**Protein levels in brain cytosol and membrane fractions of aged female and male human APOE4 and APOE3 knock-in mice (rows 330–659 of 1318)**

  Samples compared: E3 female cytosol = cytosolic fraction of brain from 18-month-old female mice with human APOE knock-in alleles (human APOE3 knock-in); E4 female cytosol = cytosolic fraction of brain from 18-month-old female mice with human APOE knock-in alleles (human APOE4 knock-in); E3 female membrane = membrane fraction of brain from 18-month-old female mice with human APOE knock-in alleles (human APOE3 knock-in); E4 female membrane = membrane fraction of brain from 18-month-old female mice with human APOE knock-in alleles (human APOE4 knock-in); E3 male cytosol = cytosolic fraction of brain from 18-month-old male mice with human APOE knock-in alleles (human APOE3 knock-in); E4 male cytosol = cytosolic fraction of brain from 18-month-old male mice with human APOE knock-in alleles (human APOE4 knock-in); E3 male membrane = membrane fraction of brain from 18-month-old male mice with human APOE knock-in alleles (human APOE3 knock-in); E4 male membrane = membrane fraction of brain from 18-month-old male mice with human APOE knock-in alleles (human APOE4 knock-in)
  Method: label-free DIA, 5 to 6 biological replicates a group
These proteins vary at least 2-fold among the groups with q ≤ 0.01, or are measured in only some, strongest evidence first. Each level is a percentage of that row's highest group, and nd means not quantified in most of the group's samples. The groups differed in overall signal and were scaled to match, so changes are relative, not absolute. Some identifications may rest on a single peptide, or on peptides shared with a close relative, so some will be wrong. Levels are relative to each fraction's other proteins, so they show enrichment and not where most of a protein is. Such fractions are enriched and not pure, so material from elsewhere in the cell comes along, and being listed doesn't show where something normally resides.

gene,protein_id,E3 female cytosol,E4 female cytosol,E3 female membrane,E4 female membrane,E3 male cytosol,E4 male cytosol,E3 male membrane,E4 male membrane
Rpl23,P62830,84,100,19,21,41,37,21,20
Acyp1,P56376,100,93,18,19,83,84,22,23
Aldh1a1,P24549,76,68,18,20,100,93,21,22
Mapre2,Q8R001,32,26,18,19,89,100,17,15
Pcmt1,P23506,100,91,44,43,72,78,19,18
Gmfb,Q9CQI3,100,79,34,31,35,56,16,15
Sarnp,Q9D1J3,61,62,13,15,96,100,88,80
Anxa5,P48036,44,50,72,74,92,100,19,19
Nfasc,Q810U3,15,24,89,86,20,18,96,100
Glul,P15105,72,65,23,23,95,100,35,37
Crk,Q64010,97,90,24,25,94,100,29,30
Sacm1l,Q9EP69,39,43,100,91,21,20,51,49
Gsta4,P24472,95,78,16,16,99,100,20,21
Cyb5r3,Q9DCN2,32,37,100,98,24,25,77,82
Nrxn1,Q9CS84,21,24,100,97,13,12,72,78
Nt5dc3,Q3UHB1,20,20,72,70,55,50,94,100
Ftl1,P29391,100,84,28,29,23,28,11,12
Eif3a,P23116,80,78,32,31,98,100,24,23
Ddb1,Q3U1J4,80,71,22,22,100,97,27,28
Anxa6,P14824,14,20,100,98,61,56,23,23
Uso1,Q9Z1Z0,95,84,25,26,100,92,21,19
Dpysl2,O08553,100,92,27,28,62,63,18,20
Auh,Q9JLZ3,21,22,75,68,23,22,100,98
Ywhaz,P63101,100,65,17,16,74,86,17,19
Rap1gds1,E9Q912,99,88,23,25,100,93,23,23
Sptb,P15508,25,35,98,100,13,15,75,74
Pitpna,P53810,59,56,24,25,93,100,28,30
Nefm,P08553,17,23,94,100,11,11,68,66
Lrpprc,Q6PB66,26,27,98,100,33,31,50,48
Dld,O08749,24,25,100,96,32,33,68,66
Uba6,Q8C7R4,56,70,34,43,100,86,13,11
Slc8a2,Q8K596,10,15,64,70,11,11,98,100
Rims1,Q99NE5,10,6,85,89,17,19,97,100
Nipsnap1,O55125,21,23,79,71,22,22,91,100
Fkbp8,O35465,25,29,100,98,20,21,73,75
Cfl1,P18760,70,70,19,19,93,100,36,42
Adcy5,P84309,18,29,100,96,14,11,77,83
Timm44,O35857,30,35,99,100,20,20,63,66
Hnrnpa1,P49312,23,32,90,100,17,18,84,86
Gpx4,O70325,34,36,79,81,24,23,100,99
Ywhaq,P68254,94,85,17,21,88,100,29,35
C1qbp,O35658,34,34,99,100,17,21,61,68
Gdi2,Q61598,80,75,21,20,100,98,24,24
Aqp4,P55088,19,38,92,100,8,12,58,50
Slc4a10,Q5DTL9,9,16,69,70,8,7,100,92
Esd,Q9R0P3,73,73,15,15,100,82,18,18
Rars1,Q9D0I9,94,95,24,24,100,98,29,28
Eno2,P17183,100,98,21,21,87,91,22,21
Slc3a2,P10852,11,25,89,90,11,11,100,100
Gnaq,P21279,18,26,92,100,19,16,88,92
Anxa7,Q07076,19,23,100,96,73,73,26,29
Pdhb,Q9D051,19,21,99,100,22,21,67,69
Macf1,Q9QXZ0,35,37,100,100,15,15,83,87
Ncam2,O35136,12,20,75,72,17,16,95,100
Fgf1,P61148,89,98,21,20,100,89,23,22
Cab39,Q06138,100,85,24,27,30,27,17,17
Stx12,Q9ER00,34,35,96,96,20,22,99,100
Rftn2,Q8CHX7,23,28,83,93,24,22,100,100
Ddost,O54734,33,43,100,96,12,12,44,42
Hnrnpc,Q9Z204,11,22,67,65,9,8,99,100
Ptpa,P58389,99,100,23,25,78,75,23,16
Eif5,P59325,95,100,32,29,65,60,24,22
Ncam1,P13595,30,37,97,100,18,20,77,80
Cops8,Q8VBV7,72,61,23,22,100,93,32,32
Slc1a2,P43006,23,50,90,88,7,8,95,100
Crmp1,P97427,66,66,19,18,100,92,29,32
Ppp1r12a,Q9DBR7,14,15,34,36,12,19,99,100
Ctnnb1,Q02248,16,27,98,97,15,13,97,100
Atp2a1,Q8R429,34,39,98,100,25,23,96,93
Cyb5b,Q9CQX2,24,28,90,86,20,19,100,95
Psmc2,P46471,100,89,35,37,95,93,27,28
Hsd17b11,Q9EQ06,49,55,100,95,19,17,53,50
Tmem163,Q8C996,22,22,86,82,25,26,100,98
Psma1,Q9R1P4,92,77,19,18,100,98,30,31
Acaa1a,Q921H8,33,39,83,86,16,17,92,100
Rab10,P61027,45,47,95,100,19,19,53,50
Ddt,O35215,100,93,14,14,70,64,24,23
Eprs1,Q8CGC7,100,75,10,12,46,41,15,16
Psmd13,Q9WVJ2,100,89,16,19,65,61,38,32
Mapre1,Q61166,81,69,19,20,89,100,84,93
Glo1,Q9CPU0,76,79,20,23,100,96,20,19
Dlgap4,B1AZP2,17,15,91,82,24,23,96,100
Tbc1d9b,Q5SVR0,100,81,16,16,83,90,25,28
Snu13,Q9D0T1,13,15,93,76,24,30,98,100
Cand1,Q6ZQ38,100,96,34,36,69,63,28,28
Ccdc177,Q3UHB8,24,23,100,95,22,28,89,91
Slc17a7,Q3TXX4,16,10,35,37,20,22,99,100
Stxbp1,O08599,40,43,100,100,18,19,65,67
Cyrib,Q921M7,100,97,30,32,86,84,23,24
Rhob,P62746,15,23,51,44,15,20,83,100
Elavl2,Q60899,83,100,20,19,31,33,14,12
Sar1a,P36536,68,64,12,11,100,66,20,20
Slc6a1,P31648,8,20,38,39,12,12,100,95
Matr3,Q8K310,9,18,96,100,9,8,59,57
Dmtn,Q9WV69,25,23,48,45,60,55,96,100
Aldh7a1,Q9DBF1,87,81,21,21,100,94,40,42
Mark3,Q03141,24,25,22,20,65,100,45,44
Acot2,Q9QYR9,54,54,19,19,100,88,22,22
Psma3,O70435,76,73,20,23,100,94,26,26
Srsf2,Q62093,25,30,18,20,89,100,36,32
Eef2,P58252,100,98,30,30,84,78,19,18
Ndrg1,Q62433,36,33,93,87,21,18,99,100
Txnl1,Q8CDN6,100,92,21,20,81,98,32,31
Aldoa,P05064,100,89,25,26,84,77,34,36
Synj1,Q8CHC4,100,95,31,32,64,62,28,30
Lap3,Q9CPY7,100,91,44,42,58,51,24,26
Atp1a3,Q6PIC6,12,24,88,88,16,15,93,100
Stmn1,P54227,100,49,15,16,60,51,25,25
Acot7,Q91V12,100,91,21,22,63,68,21,21
Gaa,P70699,46,37,22,21,100,94,31,31
Tnik,P83510,23,19,100,95,20,20,76,78
Psmd7,P26516,100,85,29,29,67,64,22,24
Rps25,P62852,68,72,31,31,88,100,25,25
Pabpc1,P29341,91,90,34,33,100,99,31,31
Bpnt1,Q9Z0S1,75,63,22,20,100,90,45,48
Map1lc3b,Q9CQV6,45,43,47,44,13,14,100,97
Dlst,Q9D2G2,27,28,100,99,24,25,74,78
Npepps,Q11011,100,90,32,32,72,69,14,14
Snx12,O70493,83,82,22,23,85,100,27,29
Stx1a,O35526,12,17,72,85,9,12,100,93
Ppid,Q9CR16,97,100,24,23,75,72,24,24
Hspa4l,P48722,62,64,33,34,96,100,38,39
Eef1g,Q9D8N0,69,71,33,33,100,89,31,33
Farsb,Q9WUA2,90,100,62,60,62,62,19,19
Pip4k2c,Q91XU3,100,86,26,29,54,53,26,23
Mapk3,Q63844,88,85,30,28,100,90,40,41
Actbl2,Q8BFZ3,26,29,15,14,14,15,100,99
Ubqln1,Q8R317,82,75,24,24,100,87,35,29
Dars1,Q922B2,82,100,16,16,98,93,24,24
Map2k4,P47809,66,58,22,25,86,100,20,21
Sfpq,Q8VIJ6,16,23,91,86,17,18,100,99
Atic,Q9CWJ9,66,65,20,22,95,100,36,38
Eef1a1,P10126,43,42,10,10,100,89,15,15
Aldh3a2,P47740,22,30,86,82,19,24,100,100
Cryzl2,Q3UNZ8,24,26,76,77,36,31,98,100
Eif4g1,Q6NZJ6,100,98,64,57,71,74,28,27
Slc4a4,O88343,10,25,100,94,12,12,99,91
Srr,Q9QZX7,97,84,23,24,100,95,30,32
Ncdn,Q9Z0E0,100,92,31,30,94,89,26,26
Cryz,P47199,100,91,26,28,97,93,24,23
Slc7a10,P63115,12,9,100,98,10,11,78,81
Psma7,Q9Z2U0,100,92,29,30,92,92,31,32
Mccc2,Q3ULD5,22,20,80,74,32,29,99,100
Thy1,P01831,15,23,95,75,20,15,94,100
Psmd4,O35226,49,47,21,20,100,92,23,24
Septin4,P28661,26,25,54,56,24,21,100,94
Aspa,Q8R3P0,71,69,28,27,100,89,27,27
Tmem35a,Q9D328,18,20,78,75,25,28,100,97
Pafah1b1,P63005,64,57,23,23,100,91,40,45
Rpl5,P47962,64,69,33,28,93,100,32,32
Ugp2,Q91ZJ5,100,99,29,28,96,94,21,22
Cpne6,Q9Z140,25,29,80,83,99,100,49,50
Capn2,O08529,87,85,23,28,100,94,29,31
Set,Q9EQU5,100,97,21,22,74,67,21,22
Cops2,P61202,100,80,34,34,89,90,27,28
Rab3c,P62823,23,23,65,65,32,35,87,100
Tpm1,P58771,75,51,72,84,10,17,90,100
Arfgef2,A2A5R2,29,25,33,31,25,25,94,100
Bbs1,Q3V3N7,100,99,22,21,28,25,26,29
Ap1g1,P22892,100,95,30,30,60,53,24,25
Gpd1,P13707,79,68,24,25,100,88,20,22
Alad,P10518,100,95,19,20,87,76,23,24
Me1,P06801,98,86,29,28,100,96,28,30
Nipsnap2,O55126,31,31,76,78,39,36,99,100
Rpl10,Q6ZWV3,93,97,42,44,100,82,24,28
Usp5,P56399,100,76,25,25,51,58,18,17
Ubqln2,Q9QZM0,100,88,35,34,84,77,26,27
Hnrnpa0,Q9CX86,37,42,100,97,24,27,41,43
Ephx2,P34914,40,38,14,14,100,99,18,22
Hgs,Q99LI8,82,82,25,24,100,88,47,44
Rsu1,Q01730,95,100,44,37,35,32,28,29
Slc6a17,Q8BJI1,34,36,96,100,23,22,64,65
Gdap1l1,Q8VE33,50,56,100,94,34,30,71,69
Atp2a2,O55143,31,36,100,98,30,35,88,96
Gsr,P47791,71,73,11,11,100,88,21,21
Prdx1,P35700,97,96,26,27,100,97,34,34
Septin8,Q8CHH9,29,22,94,94,19,15,91,100
Psma5,Q9Z2U1,100,96,43,42,89,100,29,29
Psmd2,Q8VDM4,100,97,40,41,88,88,31,30
Slc6a11,P31650,11,21,53,54,12,12,97,100
Grhpr,Q91Z53,91,90,25,29,100,82,14,12
Dbi,P31786,100,71,16,16,62,73,18,18
Psmc3,O88685,69,69,34,35,100,95,33,32
Syt1,P46096,24,25,83,79,19,20,95,100
Psma2,P49722,68,64,31,32,100,95,27,29
Ddah1,Q9CWS0,71,74,28,30,100,88,35,35
Tuba8,Q9JJZ2,6,4,50,51,9,8,100,96
Tnpo3,Q6P2B1,100,86,50,48,43,38,17,19
Septin7,O55131,50,47,100,93,27,26,71,76
Dpysl3,Q62188,69,69,24,26,100,96,29,29
Serpinb1a,Q9D154,97,100,25,27,90,74,26,26
Hnrnpa2b1,O88569,16,24,95,100,21,24,63,66
Dnpep,Q9Z2W0,98,90,27,31,100,91,36,35
Mapk1,P63085,84,77,29,30,97,100,41,43
Pygm,Q9WUB3,81,72,17,19,95,100,20,22
Sf3b2,Q3UJB0,19,27,52,54,36,35,100,100
Sec31a,Q3UPL0,80,74,27,28,100,90,22,25
Atp1a2,Q6PIE5,10,25,85,87,16,17,96,100
Th,P24529,100,90,20,20,51,54,22,22
Acat2,Q8CAY6,100,88,19,21,68,69,18,20
Syt2,P46097,24,25,95,100,32,25,98,95
Rps3,P62908,69,75,37,35,96,100,35,35
Aldh9a1,Q9JLJ2,64,59,29,29,100,92,50,50
Ahsa1,Q8BK64,97,97,34,36,100,93,32,32
Pde1a,Q61481,100,84,24,21,47,44,18,18
Hnrnpl,Q8R081,12,20,100,88,15,16,64,66
Scrn1,Q9CZC8,89,86,22,24,100,93,33,32
Yars1,Q91WQ3,76,76,24,26,100,97,36,32
Gdpd1,Q9CRY7,30,49,60,63,16,15,100,98
Ogdh,Q60597,37,41,100,94,31,30,67,66
Stip1,Q60864,100,95,45,45,87,84,35,35
Aimp2,Q8R010,100,80,12,12,93,83,21,19
Htt,P42859,100,93,41,42,65,58,25,22
Vcp,Q01853,100,91,42,42,58,60,24,25
Psmd14,O35593,63,53,17,15,100,91,27,27
Syp,Q62277,29,22,64,64,48,44,98,100
Akr7a2,Q8CG76,64,56,26,26,100,92,32,32
Pdk3,Q922H2,29,29,83,80,40,40,100,92
Arhgap44,Q5SSM3,66,70,100,94,34,30,53,54
Aars1,Q8BGQ7,62,60,28,28,100,98,32,31
Gap43,P06837,36,38,88,77,25,35,100,100
Ap1m1,P35585,84,78,32,32,100,90,49,48
Ap2s1,P62743,32,12,79,72,9,9,96,100
Rps6,P62754,53,61,27,25,86,100,34,34
Cbr1,P48758,84,75,23,23,100,96,29,28
Usp24,B1AY13,100,71,18,17,82,79,19,17
Ptk2b,Q9QVP9,100,90,33,35,67,64,30,29
Ggt7,Q99JP7,35,38,91,100,26,25,69,65
Mal2,Q8BI08,28,23,100,91,14,19,78,80
Fscn1,Q61553,92,84,11,12,100,95,45,53
Dlg3,P70175,25,26,72,70,44,44,91,100
Epdr1,Q99M71,71,74,32,31,100,80,28,27
Cap2,Q9CYT6,66,62,28,30,100,92,40,44
Myh10,Q61879,32,34,100,95,28,33,64,63
Pfkm,P47857,81,76,29,31,100,86,37,37
Psmb1,O09061,55,48,14,13,100,89,13,14
Hsp90aa1,P07901,71,79,20,20,100,96,13,13
Mecr,Q9DCS3,27,26,92,100,30,27,84,86
Gart,Q64737,89,83,34,36,100,85,29,28
Hadha,Q8BMS1,25,30,97,99,23,22,99,100
Iqsec3,Q3TES0,37,35,100,97,22,36,84,89
Copa,Q8CIE6,92,100,32,32,66,64,60,60
Hagh,Q99KB8,100,91,19,20,89,84,23,25
Anp32b,Q9EST5,85,100,41,41,49,46,21,22
Eif4b,Q8BGD9,73,68,32,31,100,100,42,42
Hnrnpm,Q9D0E1,17,25,71,67,23,24,100,94
Eif2s2,Q99L45,71,100,19,19,78,97,24,22
Sgta,Q8BJU0,75,63,20,20,100,92,50,55
Txn,P10639,89,89,20,22,99,100,44,42
Atp6v1e1,P50518,82,56,100,97,21,25,50,51
Rpl6,P47911,76,87,41,44,100,92,35,33
Pde2a,Q922S4,42,40,100,95,21,20,86,91
Cadps,Q80TJ1,100,90,33,36,90,89,39,43
Cul1,Q9WTX6,100,97,51,52,72,80,29,28
Nptx1,Q62443,21,31,100,95,46,41,85,94
Tpm3,P21107,68,65,68,70,20,29,90,100
Uggt1,Q6P5E4,17,11,50,45,59,63,99,100
Bcl2l13,P59017,20,22,100,99,39,39,86,84
Tardbp,Q921F2,27,34,100,99,24,24,75,76
Pgam1,Q9DBJ1,100,70,17,17,83,89,38,37
Vps45,P97390,64,68,100,100,39,32,58,61
Cotl1,Q9CQI6,100,98,37,41,72,70,23,22
Sugt1,Q9CX34,82,78,19,20,100,98,28,32
Bcan,Q61361,37,41,40,41,93,100,21,22
Kiaa0513,Q8R0A7,81,72,26,27,100,97,43,42
Nup93,Q8BJ71,25,32,96,90,20,24,100,98
Mapk10,Q61831,73,68,23,23,100,97,33,32
Acsf2,Q8VCW8,65,61,26,27,100,85,29,29
Plin3,Q9DBG5,49,36,19,19,100,91,27,25
Ncl,P09405,80,100,37,40,76,80,29,29
Rps3a,P97351,66,73,45,41,87,100,31,33
Mark2,Q05512,26,30,79,76,40,41,95,100
Appl1,Q8K3H0,66,64,29,27,92,100,31,33
Hsph1,Q61699,86,82,37,39,99,100,44,46
Fnta,Q61239,64,58,22,19,88,100,21,20
Ptbp1,P17225,45,45,100,96,29,28,81,77
Pclo,Q9QYX7,61,64,100,99,42,44,28,28
Stx7,O70439,25,30,85,82,27,31,100,99
Sncg,Q9Z0F7,100,78,20,22,80,80,22,24
Acsl6,Q91WC3,31,37,99,100,34,36,84,86
Eef1b,O70251,79,100,30,30,72,77,32,30
Mlec,Q6ZQI3,22,30,58,59,29,30,93,100
Ecpas,Q6PDI5,92,94,73,71,100,96,22,20
Rgs6,Q9Z2H2,86,83,31,32,100,99,64,60
Psmc4,P54775,68,69,25,26,98,100,49,50
Psmc5,P62196,100,95,34,35,70,73,22,21
Cops7a,Q9CZ04,73,56,27,27,91,100,38,42
Tubb4a,Q9D6F9,43,47,33,33,100,91,31,31
Crym,O54983,100,85,19,20,75,80,27,27
Decr1,Q9CQ62,45,51,100,97,34,34,94,94
Lancl1,O89112,59,52,34,34,100,99,63,65
Rps18,P62270,66,70,40,40,100,94,36,38
Lasp1,Q61792,72,73,29,29,96,100,50,47
Ppp2r1a,Q76MZ3,100,97,54,55,68,64,30,32
Itpr1,P11881,31,38,100,100,22,23,72,72
Cops3,O88543,100,87,26,27,69,74,29,29
Rap1gap2,Q5SVL6,100,95,30,32,96,93,34,34
Pgrmc1,O55022,32,34,70,69,33,38,100,95
Myef2,Q8C854,33,36,100,95,27,25,80,79
Rab2a,P53994,42,48,93,91,36,31,99,100
Kif3a,P28741,100,97,14,10,27,32,25,28
Tufm,Q8BFR5,34,40,98,100,37,35,96,99
Gstm1,P10649,59,54,40,43,76,100,25,27
Clint1,Q99KN9,64,64,22,22,86,100,45,44
Psmd11,Q8BG32,100,87,25,26,67,65,22,21
Ezr,P26040,43,29,17,16,66,63,97,100
Cntn1,P12960,33,40,90,88,38,37,97,100
Rpl22,P67984,81,90,40,38,100,97,30,31
Arhgef9,Q3UTH8,41,46,69,81,22,20,100,98
Tst,P52196,92,97,36,32,100,89,29,29
Anp32a,O35381,77,73,19,23,96,100,42,41
Ppfia2,Q8BSS9,40,36,100,98,32,35,81,82
Bsg,P18572,16,23,87,85,20,25,100,97
U2af2,P26369,33,37,62,61,38,38,100,93
Pcbp1,P60335,80,85,28,31,67,64,98,100
Huwe1,Q7TMY8,100,87,28,27,86,76,29,30
Atp6v1c1,Q9Z1G3,77,72,94,100,40,35,56,56
Atl2,Q6PA06,28,33,97,100,33,34,76,73
Ak1,Q9R0Y5,91,100,22,21,70,69,17,17
Pgrmc2,Q80UU9,28,28,52,52,34,32,100,94
Acadvl,P50544,44,47,100,99,39,37,92,85
Prkcg,P63318,24,28,92,91,53,61,94,100
Hpca,P84075,40,46,92,100,56,60,31,33
Mpst,Q99J99,37,36,95,95,100,94,46,44
Nckipsd,Q9ESJ4,72,69,100,96,45,39,47,47
Nefl,P08551,28,39,97,100,19,18,89,85
Cyfip2,Q5SQX6,66,64,99,100,37,36,53,54
Cds2,Q99L43,20,23,100,98,20,20,53,48
Cct6a,P80317,100,94,34,34,46,43,33,35
Kctd8,Q50H33,16,13,22,21,12,21,90,100